## Proteins in human THP-1 monocytic cell culture supernatants over 24 h of TNF plus cycloheximide treatment (1 to 190 of 761)

THP-1 is a human acute monocytic leukaemia cell line. The cells were given tumour necrosis factor (TNF) together with cycloheximide, which blocks protein synthesis. This stops the cells making the NF-κB-driven survival proteins that normally oppose TNF, so TNF signalling drives them into death. Culture supernatants were collected before treatment and at 4, 10 and 24 h, concentrated, and equal amounts of protein were analysed to follow which proteins are released from the dying cells and when.

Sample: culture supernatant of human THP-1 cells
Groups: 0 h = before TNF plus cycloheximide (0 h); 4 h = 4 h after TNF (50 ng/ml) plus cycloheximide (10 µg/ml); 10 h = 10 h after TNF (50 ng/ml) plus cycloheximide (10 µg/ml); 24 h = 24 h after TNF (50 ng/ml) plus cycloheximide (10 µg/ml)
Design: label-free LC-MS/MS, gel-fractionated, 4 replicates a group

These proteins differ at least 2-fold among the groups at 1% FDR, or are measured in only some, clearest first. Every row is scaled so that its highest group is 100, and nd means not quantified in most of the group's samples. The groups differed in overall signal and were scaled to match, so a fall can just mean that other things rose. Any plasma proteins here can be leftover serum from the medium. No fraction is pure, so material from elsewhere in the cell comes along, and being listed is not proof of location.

Inactive tyrosine-protein kinase 7 (PTK7): 0 h = 2, 4 h = 100, 10 h = 62, 24 h = 21; Serine/threonine-protein kinase PAK 2 (PAK2): 0 h = 3, 4 h = 100, 10 h = 58, 24 h = 36; FYVE and coiled-coil domain-containing protein 1 (FYCO1): 0 h = nd, 4 h = nd, 10 h = 100, 24 h = 2; Integrin alpha-5 (ITGA5): 0 h = 4, 4 h = 42, 10 h = 76, 24 h = 100; Calsyntenin-1 (CLSTN1): 0 h = 100, 4 h = 29, 10 h = 12, 24 h = 4; Plasma membrane calcium-transporting ATPase 1 (ATP2B1): 0 h = 2, 4 h = 59, 10 h = 100, 24 h = 45; Cathepsin G (CTSG): 0 h = 100, 4 h = 89, 10 h = 42, 24 h = 7; Platelet endothelial cell adhesion molecule (PECAM1): 0 h = 6, 4 h = 72, 10 h = 100, 24 h = 87; Non-histone chromosomal protein HMG-17 (HMGN2): 0 h = nd, 4 h = 88, 10 h = 100, 24 h = <1; Receptor-type tyrosine-protein phosphatase F (PTPRF): 0 h = 7, 4 h = 100, 10 h = 53, 24 h = 53; Receptor-type tyrosine-protein phosphatase C (PTPRC): 0 h = 8, 4 h = 93, 10 h = 97, 24 h = 100; Aminopeptidase N (ANPEP): 0 h = 8, 4 h = 75, 10 h = 90, 24 h = 100; Ribonucleoside-diphosphate reductase large subunit (RRM1): 0 h = 41, 4 h = 15, 10 h = 100, 24 h = 6; 2',3'-cyclic-nucleotide 3'-phosphodiesterase (CNP): 0 h = 5, 4 h = 63, 10 h = 100, 24 h = 16; Transferrin receptor protein 1 (TFRC): 0 h = 7, 4 h = 29, 10 h = 100, 24 h = 27; Very low-density lipoprotein receptor (VLDLR): 0 h = 7, 4 h = 100, 10 h = 74, 24 h = 18; FAS-associated factor 1 (FAF1): 0 h = 5, 4 h = 46, 10 h = 54, 24 h = 100; High mobility group protein B2 (HMGB2): 0 h = 10, 4 h = 19, 10 h = 100, 24 h = 2.
Sodium/potassium-transporting ATPase subunit alpha-1 (ATP1A1): 0 h = 11, 4 h = 41, 10 h = 100, 24 h = 23; Elongation factor Tu, mitochondrial (TUFM): 0 h = 100, 4 h = 90, 10 h = 51, 24 h = 12; Amino acid transporter heavy chain SLC3A2 (SLC3A2): 0 h = 6, 4 h = 31, 10 h = 100, 24 h = 30; Ras-related protein Rab-10 (RAB10): 0 h = 3, 4 h = 43, 10 h = 100, 24 h = 10; Basigin (BSG): 0 h = 5, 4 h = 64, 10 h = 100, 24 h = 55; Guanine nucleotide-binding protein G(I)/G(S)/G(T) subunit beta-1 (GNB1): 0 h = 11, 4 h = 72, 10 h = 100, 24 h = 55; Signal recognition particle subunit SRP68 (SRP68): 0 h = 4, 4 h = 9, 10 h = 5, 24 h = 100; Galectin-3-binding protein (LGALS3BP): 0 h = 100, 4 h = 43, 10 h = 27, 24 h = 11; Prothymosin alpha (PTMA): 0 h = 100, 4 h = 43, 10 h = 19, 24 h = 14; DNA replication licensing factor MCM5 (MCM5): 0 h = 100, 4 h = 8, 10 h = 53, 24 h = 15; Isocitrate dehydrogenase [NADP], mitochondrial (IDH2): 0 h = 96, 4 h = 83, 10 h = 100, 24 h = 11; Cytoplasmic aconitate hydratase (ACO1): 0 h = 38, 4 h = 17, 10 h = 100, 24 h = 3; Ras-related C3 botulinum toxin substrate 1 (RAC1): 0 h = 12, 4 h = 70, 10 h = 100, 24 h = 29; Spectrin beta chain, non-erythrocytic 1 (SPTBN1): 0 h = 14, 4 h = 80, 10 h = 79, 24 h = 100; Serglycin (SRGN): 0 h = 100, 4 h = 38, 10 h = 16, 24 h = 19; Guanine nucleotide-binding protein subunit alpha-13 (GNA13): 0 h = 10, 4 h = 58, 10 h = 100, 24 h = 22; ATP-dependent RNA helicase DHX15 (DHX15): 0 h = 21, 4 h = 7, 10 h = 100, 24 h = 11; Guanine nucleotide-binding protein G(i) subunit alpha-3 (GNAI3): 0 h = 18, 4 h = 83, 10 h = 100, 24 h = 60.
Leucyl-cystinyl aminopeptidase (LNPEP): 0 h = 12, 4 h = 88, 10 h = 73, 24 h = 100; Pre-mRNA-splicing regulator WTAP (WTAP): 0 h = 10, 4 h = 12, 10 h = 12, 24 h = 100; Pigment epithelium-derived factor (SERPINF1): 0 h = 100, 4 h = 19, 10 h = 10, 24 h = 7; Unconventional myosin-Ig (MYO1G): 0 h = 8, 4 h = 100, 10 h = 98, 24 h = 11; Transaldolase (TALDO1): 0 h = 5, 4 h = 21, 10 h = 100, 24 h = 3; Large ribosomal subunit protein eL22 (RPL22): 0 h = 4, 4 h = 24, 10 h = 100, 24 h = 7; ATP-dependent RNA helicase DDX42 (DDX42): 0 h = 15, 4 h = 7, 10 h = 18, 24 h = 100; Small nuclear ribonucleoprotein Sm D3 (SNRPD3): 0 h = 4, 4 h = 20, 10 h = 100, 24 h = 4; Putative heat shock protein HSP 90-beta 2 (HSP90AB2P): 0 h = 20, 4 h = 36, 10 h = 100, 24 h = 16; Myeloid-associated differentiation marker (MYADM): 0 h = 8, 4 h = 63, 10 h = 100, 24 h = 29; Large ribosomal subunit protein eL13 (RPL13): 0 h = 25, 4 h = 58, 10 h = 100, 24 h = 12; Galactokinase (GALK1): 0 h = 100, 4 h = 87, 10 h = 38, 24 h = 11; Calcium-binding protein 39 (CAB39): 0 h = 5, 4 h = 36, 10 h = 100, 24 h = 28; Medium-chain specific acyl-CoA dehydrogenase, mitochondrial (ACADM): 0 h = 100, 4 h = 78, 10 h = 69, 24 h = 19; Ras-related protein Rab-27A (RAB27A): 0 h = 13, 4 h = 28, 10 h = 100, 24 h = 5; Myeloperoxidase (MPO): 0 h = 100, 4 h = 24, 10 h = 77, 24 h = 5; Apoptosis inhibitor 5 (API5): 0 h = 20, 4 h = 18, 10 h = 31, 24 h = 100; Nucleolar and coiled-body phosphoprotein 1 (NOLC1): 0 h = 10, 4 h = 4, 10 h = 8, 24 h = 100.
eIF5-mimic protein 2 (BZW1): 0 h = 16, 4 h = 63, 10 h = 100, 24 h = 5; CAAX prenyl protease 1 homolog (ZMPSTE24): 0 h = 11, 4 h = 74, 10 h = 100, 24 h = 34; Ubiquitin-ribosomal protein eL40 fusion protein (UBA52): 0 h = 4, 4 h = 11, 10 h = 100, 24 h = 7; Short-chain specific acyl-CoA dehydrogenase, mitochondrial (ACADS): 0 h = 9, 4 h = 7, 10 h = 69, 24 h = 100; Methionine--tRNA ligase, cytoplasmic (MARS1): 0 h = 90, 4 h = 100, 10 h = 79, 24 h = 14; ATP synthase peripheral stalk subunit b, mitochondrial (ATP5PB): 0 h = 11, 4 h = 100, 10 h = 68, 24 h = 42; Synaptobrevin homolog YKT6 (YKT6): 0 h = 10, 4 h = 43, 10 h = 100, 24 h = 81; Calnexin (CANX): 0 h = 8, 4 h = 34, 10 h = 100, 24 h = 18; Methionine aminopeptidase 1 (METAP1): 0 h = 100, 4 h = 84, 10 h = 18, 24 h = 7; Aconitate hydratase, mitochondrial (ACO2): 0 h = 86, 4 h = 24, 10 h = 100, 24 h = 13; Eukaryotic translation initiation factor 3 subunit C (EIF3C/EIF3CL): 0 h = 14, 4 h = 24, 10 h = 100, 24 h = 42; Nuclear mitotic apparatus protein 1 (NUMA1): 0 h = 23, 4 h = 13, 10 h = 39, 24 h = 100; Complement factor D (CFD): 0 h = 100, 4 h = 45, 10 h = 26, 24 h = 20; Sulfhydryl oxidase 1 (QSOX1): 0 h = 100, 4 h = 17, 10 h = 31, 24 h = 13; Ras-related protein Rab-18 (RAB18): 0 h = 14, 4 h = 42, 10 h = 100, 24 h = 20; C-type mannose receptor 2 (MRC2): 0 h = 7, 4 h = 100, 10 h = 60, 24 h = 42; Collagen alpha-2(I) chain (COL1A2): 0 h = 100, 4 h = 46, 10 h = 22, 24 h = 27; Guanine nucleotide-binding protein G(s) subunit alpha isoforms short (GNAS): 0 h = 13, 4 h = 79, 10 h = 100, 24 h = 16.
Small ribosomal subunit protein uS10 (RPS20): 0 h = 11, 4 h = 32, 10 h = 100, 24 h = 5; Leukocyte immunoglobulin-like receptor subfamily B member 4 (LILRB4): 0 h = 16, 4 h = 100, 10 h = 68, 24 h = 47; Septin-9 (SEPTIN9): 0 h = 13, 4 h = 99, 10 h = 100, 24 h = 76; Protein kinase C delta type (PRKCD): 0 h = 17, 4 h = 100, 10 h = 96, 24 h = 44; Actin, alpha cardiac muscle 1 (ACTC1/ACTA2/ACTG2): 0 h = 26, 4 h = 53, 10 h = 100, 24 h = 9; Large neutral amino acids transporter small subunit 1 (SLC7A5): 0 h = 23, 4 h = 86, 10 h = 100, 24 h = 74; Insulin-like growth factor-binding protein 2 (IGFBP2): 0 h = 100, 4 h = 44, 10 h = 33, 24 h = 16; Nicastrin (NCSTN): 0 h = 20, 4 h = 76, 10 h = 79, 24 h = 100; Palmitoyl-protein thioesterase 1 (PPT1): 0 h = 100, 4 h = 67, 10 h = 41, 24 h = 24; Serpin B10 (SERPINB10): 0 h = 19, 4 h = 15, 10 h = 12, 24 h = 100; Small ribosomal subunit protein uS13 (RPS18): 0 h = 8, 4 h = 42, 10 h = 100, 24 h = 9; Ras-related protein Rab-21 (RAB21): 0 h = 13, 4 h = 79, 10 h = 100, 24 h = 40; Symplekin (SYMPK): 0 h = 6, 4 h = 15, 10 h = 21, 24 h = 100; Small ribosomal subunit protein uS15 (RPS13): 0 h = 10, 4 h = 35, 10 h = 100, 24 h = 10; YTH domain-containing family protein 2 (YTHDF2): 0 h = nd, 4 h = 70, 10 h = 100, 24 h = 11; Transcription elongation factor SPT6 (SUPT6H): 0 h = 19, 4 h = 20, 10 h = 29, 24 h = 100; 45 kDa calcium-binding protein (SDF4): 0 h = 100, 4 h = 35, 10 h = 13, 24 h = 15; Cullin-1 (CUL1): 0 h = 26, 4 h = 6, 10 h = 100, 24 h = 75.
Extended synaptotagmin-1 (ESYT1): 0 h = 24, 4 h = 100, 10 h = 60, 24 h = 60; Prohibitin 1 (PHB1): 0 h = 9, 4 h = 58, 10 h = 100, 24 h = 42; SAP domain-containing ribonucleoprotein (SARNP): 0 h = 25, 4 h = 20, 10 h = 100, 24 h = 14; Annexin A6 (ANXA6): 0 h = nd, 4 h = 10, 10 h = 100, 24 h = 21; NEDD8-conjugating enzyme Ubc12 (UBE2M): 0 h = 15, 4 h = 49, 10 h = 100, 24 h = 12; Monocarboxylate transporter 4 (SLC16A3): 0 h = 13, 4 h = 69, 10 h = 100, 24 h = 65; CD44 antigen (CD44): 0 h = 9, 4 h = 67, 10 h = 100, 24 h = 37; Nucleobindin-2 (NUCB2): 0 h = 100, 4 h = 48, 10 h = 37, 24 h = 24; Endoplasmic reticulum aminopeptidase 1 (ERAP1): 0 h = 74, 4 h = 100, 10 h = 93, 24 h = 16; Reticulocalbin-3 (RCN3): 0 h = 100, 4 h = 49, 10 h = 19, 24 h = 20; Tumor necrosis factor (TNF): 0 h = nd, 4 h = 100, 10 h = 84, 24 h = 31; SUMO-activating enzyme subunit 2 (UBA2): 0 h = 100, 4 h = 28, 10 h = 68, 24 h = 77; Replication protein A 70 kDa DNA-binding subunit (RPA1): 0 h = 39, 4 h = 18, 10 h = 32, 24 h = 100; Integrin beta-1 (ITGB1): 0 h = 27, 4 h = 83, 10 h = 92, 24 h = 100; Junctional adhesion molecule A (F11R): 0 h = 14, 4 h = 73, 10 h = 100, 24 h = 43; Ras-related protein Rab-11B (RAB11B): 0 h = 20, 4 h = 83, 10 h = 100, 24 h = 67; Trifunctional purine biosynthetic protein adenosine-3 (GART): 0 h = 57, 4 h = 100, 10 h = 35, 24 h = 27; Lactoylglutathione lyase (GLO1): 0 h = 14, 4 h = 63, 10 h = 100, 24 h = 19.
DNA topoisomerase 2-beta (TOP2B): 0 h = 29, 4 h = 16, 10 h = 33, 24 h = 100; Large ribosomal subunit protein uL1 (RPL10A): 0 h = 10, 4 h = 33, 10 h = 100, 24 h = 21; Ras GTPase-activating-like protein IQGAP2 (IQGAP2): 0 h = 18, 4 h = 100, 10 h = 32, 24 h = 29; Inactive C-alpha-formylglycine-generating enzyme 2 (SUMF2): 0 h = 100, 4 h = 50, 10 h = 25, 24 h = 26; Band 4.1-like protein 2 (EPB41L2): 0 h = 26, 4 h = 95, 10 h = 100, 24 h = 56; Guanine nucleotide-binding protein G(i) subunit alpha-2 (GNAI2): 0 h = 27, 4 h = 80, 10 h = 100, 24 h = 65; Pre-mRNA-processing-splicing factor 8 (PRPF8): 0 h = 24, 4 h = 15, 10 h = 37, 24 h = 100; Splicing factor 3B subunit 2 (SF3B2): 0 h = 22, 4 h = 23, 10 h = 100, 24 h = 30; DNA replication licensing factor MCM7 (MCM7): 0 h = 100, 4 h = 12, 10 h = 74, 24 h = 15; AP-2 complex subunit alpha-2 (AP2A2): 0 h = 19, 4 h = 40, 10 h = 18, 24 h = 100; Sterol carrier protein 2 (SCP2): 0 h = 65, 4 h = 62, 10 h = 100, 24 h = 20; Staphylococcal nuclease domain-containing protein 1 (SND1): 0 h = 74, 4 h = 100, 10 h = 69, 24 h = 25; Heterogeneous nuclear ribonucleoprotein A0 (HNRNPA0): 0 h = 100, 4 h = 40, 10 h = 22, 24 h = 23; Nidogen-1 (NID1): 0 h = 100, 4 h = 41, 10 h = 23, 24 h = 26; Spectrin alpha chain, non-erythrocytic 1 (SPTAN1): 0 h = 21, 4 h = 88, 10 h = 100, 24 h = 71; Small ribosomal subunit protein eS10 (RPS10/RPS10P5): 0 h = 15, 4 h = 26, 10 h = 100, 24 h = 10; HLA class I histocompatibility antigen, A alpha chain (HLA-A): 0 h = 28, 4 h = 80, 10 h = 100, 24 h = 65; Glucosidase 2 subunit beta (PRKCSH): 0 h = 64, 4 h = 29, 10 h = 100, 24 h = 22.
Small ribosomal subunit protein uS17 (RPS11): 0 h = 10, 4 h = 35, 10 h = 100, 24 h = 10; Cathepsin D (CTSD): 0 h = 100, 4 h = 66, 10 h = 38, 24 h = 29; Luc7-like protein 3 (LUC7L3): 0 h = 35, 4 h = 18, 10 h = 37, 24 h = 100; WD repeat and HMG-box DNA-binding protein 1 (WDHD1): 0 h = 15, 4 h = 39, 10 h = 38, 24 h = 100; Splicing factor 3B subunit 3 (SF3B3): 0 h = 41, 4 h = 34, 10 h = 37, 24 h = 100; Azurocidin (AZU1): 0 h = 100, 4 h = 49, 10 h = 26, 24 h = 21; Pyruvate dehydrogenase E1 component subunit alpha, somatic form, mitochondrial (PDHA1/PDHA2): 0 h = 100, 4 h = 60, 10 h = 61, 24 h = 17; Amyloid beta precursor like protein 2 (APLP2): 0 h = 100, 4 h = 60, 10 h = 32, 24 h = 24; Cathepsin Z (CTSZ): 0 h = 41, 4 h = 80, 10 h = 100, 24 h = 11; U5 small nuclear ribonucleoprotein 200 kDa helicase (SNRNP200): 0 h = 41, 4 h = 28, 10 h = 39, 24 h = 100; Glutamine--tRNA ligase (QARS1): 0 h = 21, 4 h = 40, 10 h = 100, 24 h = 85; Rho-related GTP-binding protein RhoG (RHOG): 0 h = 23, 4 h = 80, 10 h = 100, 24 h = 41; Thrombomodulin (THBD): 0 h = nd, 4 h = 50, 10 h = 100, 24 h = 20; Rho-associated protein kinase 2 (ROCK2): 0 h = 7, 4 h = 30, 10 h = nd, 24 h = 100; DnaJ homolog subfamily B member 11 (DNAJB11): 0 h = 100, 4 h = 79, 10 h = 89, 24 h = 25; Pyruvate dehydrogenase E1 component subunit beta, mitochondrial (PDHB): 0 h = 100, 4 h = 54, 10 h = 39, 24 h = 25; Dolichyl-diphosphooligosaccharide--protein glycosyltransferase subunit 2 (RPN2): 0 h = 16, 4 h = 61, 10 h = 84, 24 h = 100; Cyclin-dependent kinase 1 (CDK1): 0 h = 76, 4 h = 100, 10 h = 49, 24 h = 19.
Stress-induced-phosphoprotein 1 (STIP1): 0 h = 17, 4 h = 48, 10 h = 100, 24 h = 46; Ras-related protein Rap-1b (RAP1B/RAP1BL): 0 h = 30, 4 h = 92, 10 h = 100, 24 h = 51; Thioredoxin-dependent peroxide reductase, mitochondrial (PRDX3): 0 h = 14, 4 h = 57, 10 h = 100, 24 h = 16; AP-1 complex subunit gamma-1 (AP1G1): 0 h = 9, 4 h = 18, 10 h = 48, 24 h = 100; WD40 repeat-containing protein SMU1 (SMU1): 0 h = 28, 4 h = 16, 10 h = 13, 24 h = 100; CD166 antigen (ALCAM): 0 h = 36, 4 h = 100, 10 h = 93, 24 h = 25; Paraspeckle component 1 (PSPC1): 0 h = 27, 4 h = 21, 10 h = 57, 24 h = 100; Apolipoprotein E (APOE): 0 h = 100, 4 h = 63, 10 h = 37, 24 h = 19; Peptidyl-prolyl cis-trans isomerase FKBP5 (FKBP5): 0 h = 58, 4 h = 24, 10 h = 32, 24 h = 100; Cleavage stimulation factor subunit 3 (CSTF3): 0 h = 20, 4 h = nd, 10 h = nd, 24 h = 100; Peptidyl-prolyl cis-trans isomerase C (PPIC): 0 h = 100, 4 h = 36, 10 h = 23, 24 h = 38; Ras-related protein Rab-35 (RAB35): 0 h = 16, 4 h = 100, 10 h = 62, 24 h = 33; Metalloproteinase inhibitor 2 (TIMP2): 0 h = 100, 4 h = 57, 10 h = 19, 24 h = 25; Dipeptidyl peptidase 1 (CTSC): 0 h = 49, 4 h = 97, 10 h = 100, 24 h = 18; Tetranectin (CLEC3B): 0 h = 100, 4 h = 59, 10 h = 37, 24 h = 27; Ras-related protein Rap-1A (RAP1A): 0 h = nd, 4 h = 58, 10 h = 100, 24 h = 18; D-3-phosphoglycerate dehydrogenase (PHGDH): 0 h = 100, 4 h = 79, 10 h = 70, 24 h = 30; Integrin beta-2 (ITGB2): 0 h = nd, 4 h = 34, 10 h = 100, 24 h = 17.
REST corepressor 1 (RCOR1): 0 h = 20, 4 h = 100, 10 h = 52, 24 h = 72; Glutathione S-transferase Mu 1 (GSTM1/GSTM4): 0 h = 77, 4 h = 85, 10 h = 100, 24 h = 11; Cleavage stimulation factor subunit 2 (CSTF2): 0 h = nd, 4 h = 14, 10 h = 25, 24 h = 100; RNA-binding protein 25 (RBM25): 0 h = 22, 4 h = 9, 10 h = 36, 24 h = 100; Polypyrimidine tract-binding protein 1 (PTBP1): 0 h = 32, 4 h = 37, 10 h = 38, 24 h = 100; Fermitin family homolog 3 (FERMT3): 0 h = 32, 4 h = 100, 10 h = 73, 24 h = 49; Beta-galactosidase (GLB1): 0 h = 100, 4 h = 77, 10 h = 65, 24 h = 11; 26S proteasome regulatory subunit 7 (PSMC2): 0 h = 100, 4 h = 47, 10 h = 37, 24 h = 21; DNA replication licensing factor MCM3 (MCM3): 0 h = 100, 4 h = 31, 10 h = 45, 24 h = 51; Cell cycle and apoptosis regulator protein 2 (CCAR2): 0 h = 43, 4 h = 17, 10 h = 29, 24 h = 100; Nucleoprotein TPR (TPR): 0 h = 39, 4 h = 27, 10 h = 40, 24 h = 100; Citrate synthase, mitochondrial (CS): 0 h = 100, 4 h = 73, 10 h = 72, 24 h = 19; Caspase-3 (CASP3): 0 h = 98, 4 h = 40, 10 h = 100, 24 h = 18; Protein DEK (DEK): 0 h = 35, 4 h = 13, 10 h = 30, 24 h = 100; Ephrin type-A receptor 7 (EPHA7): 0 h = 29, 4 h = 100, 10 h = 67, 24 h = 58; Eukaryotic translation initiation factor 3 subunit L (EIF3L): 0 h = 21, 4 h = 32, 10 h = 79, 24 h = 100; Protein furry homolog-like (FRYL): 0 h = nd, 4 h = 77, 10 h = 100, 24 h = 24; Glycine amidinotransferase, mitochondrial (GATM): 0 h = 100, 4 h = 57, 10 h = nd, 24 h = 16.
Heat shock 70 kDa protein 4L (HSPA4L): 0 h = 100, 4 h = 41, 10 h = 24, 24 h = nd; Protein Niban 1 (NIBAN1): 0 h = 25, 4 h = 100, 10 h = 48, 24 h = 29; Insulin-like growth factor-binding protein 7 (IGFBP7): 0 h = 100, 4 h = 60, 10 h = 31, 24 h = 18; Collagen alpha-1(I) chain (COL1A1): 0 h = 100, 4 h = 63, 10 h = 33, 24 h = 28; Deoxycytidylate deaminase (DCTD): 0 h = nd, 4 h = 51, 10 h = 100, 24 h = 8; Probable ATP-dependent RNA helicase DDX46 (DDX46): 0 h = 21, 4 h = 36, 10 h = 89, 24 h = 100; Splicing factor 3A subunit 1 (SF3A1): 0 h = 47, 4 h = 20, 10 h = 31, 24 h = 100; Opioid growth factor receptor (OGFR): 0 h = 100, 4 h = 33, 10 h = 12, 24 h = 22; Peptidyl-prolyl cis-trans isomerase H (PPIH): 0 h = 16, 4 h = 33, 10 h = 100, 24 h = 12; Calumenin (CALU): 0 h = 100, 4 h = 66, 10 h = 46, 24 h = 25.

Classically secreted proteins such as IGFBP7, galectin-3-binding protein and EMILIN-2 are highest before treatment and fall afterwards. Over the same period, plasma membrane proteins such as PTPRC (CD45), aminopeptidase N, integrin alpha-5 and PECAM1 rise from low levels, consistent with membrane material shed by dying cells. Chromatin proteins HMGB2 and HMGN2 peak at 10 h and are nearly gone by 24 h. Because equal protein was loaded at every time point, each level is relative to a total protein content that itself changes as cells die.